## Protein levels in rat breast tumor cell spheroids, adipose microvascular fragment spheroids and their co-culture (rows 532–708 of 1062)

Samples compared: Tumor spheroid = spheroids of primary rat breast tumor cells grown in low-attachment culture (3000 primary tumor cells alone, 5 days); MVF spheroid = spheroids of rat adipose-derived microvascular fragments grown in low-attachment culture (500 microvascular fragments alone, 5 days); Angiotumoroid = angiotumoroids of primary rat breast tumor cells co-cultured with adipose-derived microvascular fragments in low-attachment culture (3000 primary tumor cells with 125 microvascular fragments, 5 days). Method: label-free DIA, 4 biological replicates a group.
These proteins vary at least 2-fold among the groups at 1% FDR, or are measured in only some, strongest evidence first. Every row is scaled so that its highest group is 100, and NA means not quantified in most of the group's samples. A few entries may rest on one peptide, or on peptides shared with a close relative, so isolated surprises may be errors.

Symbol,Tumor spheroid,MVF spheroid,Angiotumoroid
Mgat5,NA,33,100
Nedd4,100,57,40
Vamp2,37,100,62
Dhrsx,100,37,95
Hgf,27,100,70
Ola1,100,45,85
Mxra8,100,47,36
Lpp,100,68,39
Stoml2,40,74,100
Sun2,40,100,31
Tagln3,100,39,30
Cct7,100,45,83
Ckap4,100,46,80
Fundc2,35,69,100
Grb10,100,30,39
Mgat1,100,57,35
Trim28,46,100,58
Wnt5a,70,29,100
Pofut2,100,72,40
Fam241a,100,37,82
Slc12a4,43,100,65
Cdh2,NA,100,34
Elp1,100,75,32
Slc25a13,42,44,100
Rfc4,100,40,26
Ass1,NA,41,100
H4c2,34,75,100
Atp11a,41,54,100
LOC108352207,100,46,40
Cisd2,100,86,46
Spcs3,46,99,100
Rhog,46,100,79
Adi1,100,29,34
Akt1,100,43,49
Phlda1,25,100,82
Slit2,32,100,32
Sh3kbp1,100,47,84
Bcat2,39,100,56
Mmut,76,100,41
Thbd,33,35,100
H1-1,35,100,40
Wls,100,36,71
Ubac2,100,23,38
Hccs,100,46,85
Mtap,100,45,56
Pccb,41,100,59
Anxa6,37,100,41
B3glct,100,55,33
Pcp4,32,57,100
Tomm7,30,71,100
Tp53i11,34,100,81
Itga5,45,100,57
Lipa,NA,100,29
Amy2,100,29,40
Srsf4,NA,100,25
Xxylt1,100,48,39
Psmb8,100,47,82
Get3,100,43,82
Eif2b1,100,49,59
Steap3,100,28,34
Sec62,72,45,100
Diaph1,100,41,65
Ppp1r14b,100,36,41
Ncs1,100,39,54
Gpat3,32,74,100
Spata5,100,34,67
Arhgap10,100,33,51
Ndufa5,100,62,39
Fermt2,54,100,42
Gnb4,100,34,46
Tifa,NA,100,31
Vars1,100,44,87
Pxdn,75,100,29
Pnpla2,39,91,100
H3-3b,34,71,100
Reck,33,100,33
Ppp1r7,45,100,63
Cxcl3,NA,41,100
Add3,NA,100,45
Prdx2,100,46,73
Pon2,45,100,69
Bsdc1,35,81,100
Pacsin3,100,34,52
Ndufa2,100,52,39
Mt-nd3,100,72,30
Selenof,44,100,58
Cpne3,48,100,76
Nfia,NA,100,28
Spcs2,46,100,88
Atp2a2,43,72,100
Srm,100,47,54
Penk,NA,100,37
Mta2,37,100,72
Macroh2a1,28,61,100
Stat2,100,45,30
Khsrp,47,100,57
Lpcat3,37,82,100
ENSRNOG00000063280,32,100,56
Phb1,42,64,100
Ghdc,82,39,100
Smarcc2,32,100,57
Cyp7b1,NA,100,33
Txnrd1,48,100,99
Fads3,100,25,50
Gpnmb,100,47,43
Tomm34,100,44,78
Sts,36,80,100
Spcs1,43,100,99
Phyhipl,100,90,28
Eif2b5,100,54,47
Lpcat1,100,35,80
Slc33a1,33,51,100
Reep5,100,48,99
Tbca,100,45,74
Plod2,100,49,28
Stard3,37,89,100
Lactb,41,100,75
Pdxk,52,100,49
Rgs10,100,30,26
Nedd4l,100,57,40
Plbd2,46,100,55
Fermt3,48,100,36
Cd40,32,65,100
Ndufb5,100,96,45
Hnrnpul2,41,100,79
Cxcl5,NA,100,30
Nmd3,100,54,38
Timp2,100,39,54
Sec11a,46,100,89
Tmtc3,48,89,100
Nt5dc2,100,NA,37
Ccdc90b,39,75,100
Fahd1,46,100,94
Urod,59,100,46
Sdf2l1,37,54,100
Pmm1,100,39,83
Mri1,100,68,47
Manbal,43,81,100
Mtrex,39,100,67
Nxn,100,30,29
Lamb2,NA,100,40
Tomm22,39,73,100
Ptgfrn,100,62,41
Manba,35,100,68
Cad,100,47,47
Bcam,55,100,32
Bmp2,NA,40,100
Nfkb1,44,100,53
Sec23ip,50,100,100
Tmed3,92,100,44
Procr,100,52,27
Ogn,100,29,30
Tor3a,100,65,30
Akap1,100,79,43
Jagn1,39,97,100
Phb2,42,67,100
Cpped1,42,100,58
Brd9,100,38,35
Npm1,44,95,100
Sf3b6,40,100,66
Hmox1,45,92,100
Fam219a,35,83,100
Gsk3b,100,38,44
Mcub,49,31,100
Polr2a,32,100,54
Tpm1,94,100,42
Chchd3,44,100,79
Slc25a22,41,62,100
Ugp2,49,100,90
Mmp14,100,96,37
Cpa3,NA,100,38
Gpx8,77,47,100
Tmed5,45,100,82
Rida,100,45,80
Itga3,44,34,100
Rgn,100,NA,30
Ifi30,42,100,49